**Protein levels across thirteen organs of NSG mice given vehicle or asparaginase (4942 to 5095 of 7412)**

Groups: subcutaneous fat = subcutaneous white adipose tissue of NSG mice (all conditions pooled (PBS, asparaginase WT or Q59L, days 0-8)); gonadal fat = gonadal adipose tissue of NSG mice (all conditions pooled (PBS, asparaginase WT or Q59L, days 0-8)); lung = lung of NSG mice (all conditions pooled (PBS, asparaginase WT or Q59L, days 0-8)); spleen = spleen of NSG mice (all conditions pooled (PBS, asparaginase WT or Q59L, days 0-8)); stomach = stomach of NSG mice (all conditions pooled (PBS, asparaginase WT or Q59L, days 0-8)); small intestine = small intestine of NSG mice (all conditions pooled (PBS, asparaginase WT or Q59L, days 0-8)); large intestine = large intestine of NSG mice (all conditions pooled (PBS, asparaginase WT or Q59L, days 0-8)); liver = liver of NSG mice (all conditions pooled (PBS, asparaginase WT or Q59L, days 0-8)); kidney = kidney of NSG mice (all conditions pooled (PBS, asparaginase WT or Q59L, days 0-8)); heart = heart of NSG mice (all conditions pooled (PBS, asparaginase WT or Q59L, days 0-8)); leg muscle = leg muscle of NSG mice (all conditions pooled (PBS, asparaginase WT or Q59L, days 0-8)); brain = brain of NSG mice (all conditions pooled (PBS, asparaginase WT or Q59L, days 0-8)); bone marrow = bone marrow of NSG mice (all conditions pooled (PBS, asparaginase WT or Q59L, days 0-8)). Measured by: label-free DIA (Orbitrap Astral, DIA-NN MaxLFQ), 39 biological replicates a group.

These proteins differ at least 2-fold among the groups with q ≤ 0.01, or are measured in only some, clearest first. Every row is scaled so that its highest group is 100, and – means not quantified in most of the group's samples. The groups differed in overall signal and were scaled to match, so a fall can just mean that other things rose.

gene,name,subcutaneous fat,gonadal fat,lung,spleen,stomach,small intestine,large intestine,liver,kidney,heart,leg muscle,brain,bone marrow
Vps16,Vacuolar protein sorting-associated protein 16 homolog,60,58,75,92,50,36,38,42,48,33,–,100,79
Rptor,Regulatory-associated protein of mTOR,42,46,58,54,46,38,37,33,39,37,68,100,39
Anks3,Ankyrin repeat and SAM domain-containing protein 3,–,–,26,–,–,–,–,–,100,–,–,–,–
Rbm26,RNA-binding protein 26,45,38,36,69,52,100,56,78,60,33,37,43,74
Tnrc6b,Trinucleotide repeat-containing gene 6B protein,38,37,33,44,36,52,35,49,46,58,100,38,40
Kif13a,Kinesin-like protein KIF13A,47,63,100,52,59,64,73,39,51,63,75,33,38
Stk4,Serine/threonine-protein kinase 4,53,45,67,85,38,52,44,49,40,–,–,33,100
Atp8a2,Phospholipid-transporting ATPase IB,–,–,–,–,33,–,30,–,–,–,–,100,–
Galnt12,Polypeptide N-acetylgalactosaminyltransferase 12,–,–,–,28,45,26,100,–,–,–,–,–,–
Abca8b,ABC-type organic anion transporter ABCA8B,58,48,100,38,40,–,35,97,–,55,–,33,–
Anapc7,Anaphase-promoting complex subunit 7,55,52,36,66,45,–,44,27,42,100,–,45,82
Thada,tRNA (32-2'-O)-methyltransferase regulator THADA,51,45,56,83,54,–,33,–,–,–,–,50,100
Srp72,Signal recognition particle subunit SRP72,46,57,53,75,75,81,58,100,66,33,36,45,92
Prrc2b,Protein PRRC2B,45,56,50,54,51,62,54,93,100,92,–,89,33
P2rx7,P2X purinoceptor 7,43,33,100,88,36,–,45,–,–,–,–,42,33
Pef1,Peflin,72,75,33,37,53,58,73,63,47,33,56,100,36
Sh3bp2,SH3 domain-binding protein 2,62,41,39,44,–,55,27,100,96,–,–,–,57
Usp28,Ubiquitin carboxyl-terminal hydrolase 28,–,–,–,–,–,–,33,–,–,100,–,–,59
Bccip,BRCA2 and CDKN1A-interacting protein,51,55,37,86,52,40,61,76,45,33,60,36,100
Gpalpp1,GPALPP motifs-containing protein 1,38,43,47,33,42,100,58,70,82,43,–,44,33
Tra2a,Transformer-2 protein homolog alpha,36,39,64,89,35,–,37,75,48,45,33,88,100
Rpa2,Replication protein A 32 kDa subunit,53,51,64,83,37,48,55,35,48,33,34,41,100
Etf1,Eukaryotic peptide chain release factor subunit 1,47,55,49,78,71,49,55,75,55,33,37,37,100
Camk1,Calcium/calmodulin-dependent protein kinase type 1,78,74,64,75,47,33,49,33,46,100,61,96,53
Tmf1,TATA element modulatory factor,47,54,33,38,56,68,100,72,85,61,75,61,42
Slc25a16,Solute carrier family 25 member 16,55,47,–,36,80,–,46,100,93,39,–,48,33
Anp32a,Acidic leucine-rich nuclear phosphoprotein 32 family member A,54,58,53,75,33,78,49,100,67,54,34,57,67
Mmp2,72 kDa type IV collagenase,100,45,43,–,45,–,33,–,–,45,47,–,–
Eogt,EGF domain-specific O-linked N-acetylglucosamine transferase,33,39,100,61,42,36,43,–,52,51,–,40,41
Mrps24,Small ribosomal subunit protein uS3m,58,54,35,44,80,33,63,63,80,100,52,50,55
Vps37c,Vacuolar protein sorting-associated protein 37C,37,34,33,–,39,44,39,49,56,96,100,65,–
Usp6nl,USP6 N-terminal-like protein,33,37,100,50,44,–,43,70,56,–,–,35,–
Ptcd3,Small ribosomal subunit protein mS39,51,50,33,52,85,94,79,80,100,75,50,55,61
Psmd4,26S proteasome non-ATPase regulatory subunit 4,36,49,34,33,34,38,34,100,57,60,67,41,35
Plin2,Perilipin-2,49,47,62,33,–,36,–,100,–,42,–,–,–
Tmem87a,Transmembrane protein 87A,33,33,62,37,100,36,89,–,37,–,–,39,43
Timm50,Mitochondrial import inner membrane translocase subunit TIM50,82,87,40,59,75,33,57,62,100,94,45,59,60
Ubr4,E3 ubiquitin-protein ligase UBR4,47,46,98,100,71,51,48,49,33,36,36,86,97
Fdft1,Squalene synthase,48,29,–,–,50,78,48,100,–,–,–,35,–
Mars1,"Methionine--tRNA ligase, cytoplasmic",42,44,46,100,62,63,51,49,47,37,33,59,99
Shoc2,Leucine-rich repeat protein SHOC-2,40,48,33,74,65,–,47,36,–,–,48,75,100
Tsc2,Tuberin,40,33,50,50,46,34,33,38,41,45,–,100,53
Psme3,Proteasome activator complex subunit 3,39,43,40,100,44,42,54,48,49,33,33,44,97
Xpnpep3,Xaa-Pro aminopeptidase 3,100,87,–,42,44,–,39,33,56,77,–,47,–
Nxn,Nucleoredoxin,45,33,72,50,99,80,100,–,43,–,98,92,66
Ca8,Carbonic anhydrase-related protein,–,–,62,–,28,–,53,100,–,31,–,74,–
Pabpn1,Polyadenylate-binding protein 2,36,48,44,43,35,95,72,100,53,33,82,53,52
Tdrkh,Tudor and KH domain-containing protein,48,48,–,33,42,–,–,38,–,–,–,100,–
Fbxo3,F-box only protein 3,43,52,50,64,43,–,36,50,37,33,72,100,89
Hnrnpa3,Heterogeneous nuclear ribonucleoprotein A3,50,45,92,85,72,54,100,87,78,37,33,63,98
Rabgap1,Rab GTPase-activating protein 1,46,44,93,51,60,45,42,33,48,33,–,100,40
Ttl,Tubulin--tyrosine ligase,38,37,58,38,34,–,33,–,–,45,–,100,–
Numb,Protein numb homolog,33,38,100,48,51,93,65,76,63,36,–,81,53
Thoc3,THO complex subunit 3,69,74,33,72,82,–,100,75,54,42,57,46,96
Ago2,Protein argonaute-2,55,50,87,100,72,67,85,33,49,81,92,66,100
Lmnb1,Lamin-B1,88,66,78,67,53,100,78,39,47,55,57,33,74
Cnot9,CCR4-NOT transcription complex subunit 9,44,39,62,90,51,74,50,39,33,–,–,59,100
Glmn,Glomulin,35,33,47,52,40,–,34,45,–,–,–,100,54
Snx18,Sorting nexin-18,77,70,77,57,64,41,33,67,100,38,47,35,46
Jpt1,Jupiter microtubule associated homolog 1,23,–,–,–,30,74,33,–,–,100,–,37,75
Nufip2,FMR1-interacting protein NUFIP2,43,43,33,39,40,100,48,74,59,52,58,43,38
Spag7,Sperm-associated antigen 7,33,39,34,34,34,100,50,62,69,64,94,38,49
Il6st,Interleukin-6 receptor subunit beta,69,59,100,52,49,–,35,61,35,47,–,41,33
Nostrin,Nostrin,–,–,100,–,48,64,27,37,–,–,86,65,–
Ebna1bp2,Probable rRNA-processing protein EBP2,100,63,69,94,54,–,64,91,53,43,45,33,86
Rps27a,Ubiquitin-ribosomal protein eS31 fusion protein,45,48,34,33,100,50,38,49,47,59,78,65,40
Mfap1a/Mfap1b,Microfibrillar-associated protein 1A,55,51,37,51,41,81,76,100,94,49,42,53,33
Ca12,Carbonic anhydrase 12,–,–,–,–,25,36,46,–,100,–,–,–,–
Ptpn13,Tyrosine-protein phosphatase non-receptor type 13,–,43,70,47,43,–,29,–,100,–,–,36,–
Churc1,Protein Churchill,55,56,37,–,97,78,100,55,97,–,–,33,46
Mdc1,Mediator of DNA damage checkpoint protein 1,–,39,45,84,33,89,46,51,–,–,–,–,100
Yy1,Transcriptional repressor protein YY1,37,42,52,38,36,100,39,43,48,87,–,33,55
Cdc40,Pre-mRNA-processing factor 17,43,38,47,64,36,53,54,48,40,34,–,33,100
Dnm2,Dynamin-2,55,60,100,93,70,38,52,43,46,35,33,88,88
Ntan1,Protein N-terminal asparagine amidohydrolase,60,66,48,80,50,73,66,33,42,58,90,40,100
Upf3b,UPF3 regulator of nonsense transcripts homolog B (yeast),53,33,51,64,44,98,45,72,40,69,–,100,93
Wwc2,Protein WWC2,66,67,91,45,39,–,33,45,100,63,–,64,50
Kiaa1671,Uncharacterized protein KIAA1671,41,33,40,34,36,55,52,88,46,42,52,100,–
Slc51b,Organic solute transporter subunit beta,–,–,–,–,–,100,15,–,72,–,–,–,–
Ppp1r10,Serine/threonine-protein phosphatase 1 regulatory subunit 10,38,34,41,48,40,100,55,89,59,–,–,34,53
Snap23,Synaptosomal-associated protein 23,89,73,100,82,77,34,70,50,95,55,47,48,47
Mcts1,Malignant T-cell-amplified sequence 1,45,47,45,60,38,34,48,41,39,59,100,67,65
Vps11,Vacuolar protein sorting-associated protein 11 homolog,52,62,65,67,37,87,34,38,44,42,–,100,62
Rpf2,Ribosome production factor 2 homolog,34,49,54,96,69,44,79,78,60,–,–,34,100
Pno1,RNA-binding protein PNO1,–,41,53,82,56,71,66,50,34,–,–,37,100
Eftud2,116 kDa U5 small nuclear ribonucleoprotein component,82,78,86,94,84,76,97,63,71,45,34,70,100
Luc7l,Putative RNA-binding protein Luc7-like 1,47,49,34,85,61,–,52,100,–,–,–,99,82
Ythdf1,YTH domain-containing family protein 1,49,43,65,74,62,98,74,100,52,34,49,83,81
Trappc10,Trafficking protein particle complex subunit 10,38,37,52,62,41,–,43,–,44,34,–,100,69
Smad5,Mothers against decapentaplegic homolog 5,45,41,100,52,47,94,39,51,56,–,–,30,–
Pfdn1,Prefoldin subunit 1,69,64,56,35,42,55,53,64,97,100,93,63,34
Rpp38,Ribonuclease P protein subunit p38,–,–,–,84,52,100,49,–,–,–,–,28,91
Gosr1,Golgi SNAP receptor complex member 1,58,47,100,59,59,73,80,40,59,39,–,34,48
Arl6ip6,ADP-ribosylation factor-like protein 6-interacting protein 6,–,–,57,22,–,100,14,–,–,–,–,–,24
Stk25,Serine/threonine-protein kinase 25,35,45,100,44,65,56,69,34,43,46,–,58,50
Pcm1,Pericentriolar material 1 protein,39,45,52,48,54,80,44,34,64,68,100,46,49
Atp2c1,Calcium-transporting ATPase type 2C member 1,37,34,74,73,85,71,78,–,36,45,–,100,78
Trdmt1,tRNA (cytosine(38)-C(5))-methyltransferase,–,36,–,54,–,–,24,–,–,–,–,–,100
Srrt,Serrate RNA effector molecule homolog,55,56,71,99,66,69,93,74,75,38,34,66,100
Itga9,Integrin alpha-9,41,37,62,100,93,–,76,55,–,–,–,–,34
Ncbp2,Nuclear cap-binding protein subunit 2,–,41,46,50,45,55,92,56,34,–,–,100,57
S100a6,Protein S100-A6,41,34,100,–,48,–,56,–,–,–,–,–,–
Rufy2,RUN and FYVE domain-containing protein 2,45,34,64,58,78,–,34,–,42,–,–,100,69
Fzd1,Frizzled-1,–,–,54,100,–,–,30,–,–,–,–,27,–
Ppih,Peptidyl-prolyl cis-trans isomerase H,46,47,41,63,53,–,78,39,34,61,91,74,100
Gtpbp8,GTP-binding protein 8,47,47,37,–,58,–,63,100,66,53,–,47,34
Pde3a,"cGMP-inhibited 3',5'-cyclic phosphodiesterase 3A",–,36,100,59,38,58,90,–,34,46,–,–,–
Cdkn1b,Cyclin-dependent kinase inhibitor 1B,50,34,74,43,49,39,55,50,78,84,100,84,42
Birc6,Dual E2 ubiquitin-conjugating enzyme/E3 ubiquitin-protein ligase BIRC6,55,49,77,100,78,60,51,51,54,34,–,69,99
Mtmr2,"Phosphatidylinositol-3,5-bisphosphate 3-phosphatase MTMR2",46,44,68,47,44,–,34,–,43,–,–,100,39
Thumpd1,THUMP domain-containing protein 1,37,41,49,88,46,86,65,45,42,34,41,65,100
Rnls,Renalase,–,–,–,–,–,–,–,–,–,100,34,–,–
Cenpv,Centromere protein V,90,100,40,–,51,40,65,73,75,51,34,75,–
Trpm4,Transient receptor potential cation channel subfamily M member 4,–,–,34,–,51,100,98,–,–,–,–,–,–
Sipa1l3,Signal-induced proliferation-associated 1-like protein 3,–,26,60,–,57,100,56,–,46,–,–,71,–
Il1rn,Interleukin-1 receptor antagonist protein,–,–,31,–,51,–,100,–,–,–,–,–,66
Rapgef1,CRK SH3-binding GNRP,52,50,80,57,52,–,34,–,–,–,–,100,40
Glrx3,Glutaredoxin-3,96,100,34,48,53,72,58,72,65,80,98,53,50
Nup133,Nuclear pore complex protein Nup133,54,52,75,98,74,54,56,50,46,34,–,50,100
Ebf1,Transcription factor COE1,100,72,–,–,–,–,–,–,–,34,–,–,34
Fut11,GDP-fucose protein O-fucosyltransferase 4,98,100,82,75,53,62,62,–,44,–,–,33,79
Cpsf6,Cleavage and polyadenylation specificity factor subunit 6,56,51,43,99,56,54,87,97,54,39,34,64,100
Erlin2,Erlin-2,75,80,60,86,83,91,71,42,100,34,35,71,48
Rab3b,Ras-related protein Rab-3B,–,–,–,–,29,–,21,–,–,–,–,100,–
Apobec3,DNA dC->dU-editing enzyme APOBEC-3,–,–,–,91,30,–,38,–,–,–,–,–,100
Tbc1d2b,TBC1 domain family member 2B,49,51,86,100,48,61,36,34,–,–,–,–,74
Ube2z,Ubiquitin-conjugating enzyme E2 Z,46,49,85,100,70,83,59,34,43,47,44,87,94
Zpr1,Zinc finger protein ZPR1,58,53,34,63,45,63,52,100,76,56,63,36,65
C9orf72,Guanine nucleotide exchange factor C9orf72 homolog,47,52,–,41,33,–,–,–,–,–,–,100,–
Hspa14,Heat shock 70 kDa protein 14,42,48,52,77,52,59,49,50,58,35,36,34,100
Nif3l1,NIF3-like protein 1,51,48,52,34,38,50,53,38,43,54,50,100,34
Rbsn,Rabenosyn-5,54,48,57,45,36,–,34,47,42,34,61,100,43
Hdac7,Histone deacetylase 7,47,42,100,35,–,–,33,–,25,44,–,–,–
Ctbp2,C-terminal-binding protein 2,49,50,100,81,92,54,92,–,57,34,–,55,71
Txnip,Thioredoxin-interacting protein,88,100,37,48,45,49,70,–,–,34,45,–,42
Prkag2,5'-AMP-activated protein kinase subunit gamma-2,45,40,34,34,71,57,75,60,52,60,–,100,37
Hddc3,"Guanosine-3',5'-bis(diphosphate) 3'-pyrophosphohydrolase MESH1",51,53,42,–,41,61,34,61,75,87,100,79,43
Copg2,Coatomer subunit gamma-2,55,55,84,100,96,74,68,46,42,34,–,68,98
Mrps17,Small ribosomal subunit protein uS17m,46,38,–,34,48,50,57,82,91,100,34,47,34
Eif5b,Eukaryotic translation initiation factor 5B,55,59,82,89,86,95,70,100,71,34,40,43,87
Cdc42bpb,Serine/threonine-protein kinase MRCK beta,43,46,100,53,77,63,56,56,52,38,40,75,34
Tssc4,U5 small nuclear ribonucleoprotein TSSC4,54,47,34,47,47,–,55,100,70,49,43,37,55
Snrk,SNF-related serine/threonine-protein kinase,34,42,46,52,42,38,39,49,43,–,–,100,71
Ipo9,Importin-9,56,53,69,100,46,100,46,34,36,–,–,96,94
Slain2,SLAIN motif-containing protein 2,59,60,77,34,62,53,74,76,50,100,67,37,46
Pik3r4,Phosphoinositide 3-kinase regulatory subunit 4,56,48,100,99,64,47,40,38,34,–,–,95,86
Hdgfl2,Hepatoma-derived growth factor-related protein 2,43,42,66,34,37,71,51,100,96,73,40,89,38
Irf2bp1,Interferon regulatory factor 2-binding protein 1,41,34,43,58,68,100,69,35,52,–,–,51,65
Scaf11,SR-related CTD-associated factor 11,35,34,49,58,35,100,61,65,64,44,–,34,55
Pip5k1a,Phosphatidylinositol 4-phosphate 5-kinase type-1 alpha,40,39,63,55,35,–,37,–,34,42,74,100,51
Smurf1,E3 ubiquitin-protein ligase SMURF1,84,98,95,80,69,–,34,–,–,41,54,48,100
Eps15l1,Epidermal growth factor receptor substrate 15-like 1,53,47,44,41,40,38,44,60,71,59,48,100,34
Exoc3l2,Exocyst complex component 3-like 2,–,–,–,68,60,–,34,54,100,–,–,–,70
Txlna,Alpha-taxilin,52,55,52,69,46,61,64,86,60,47,44,34,100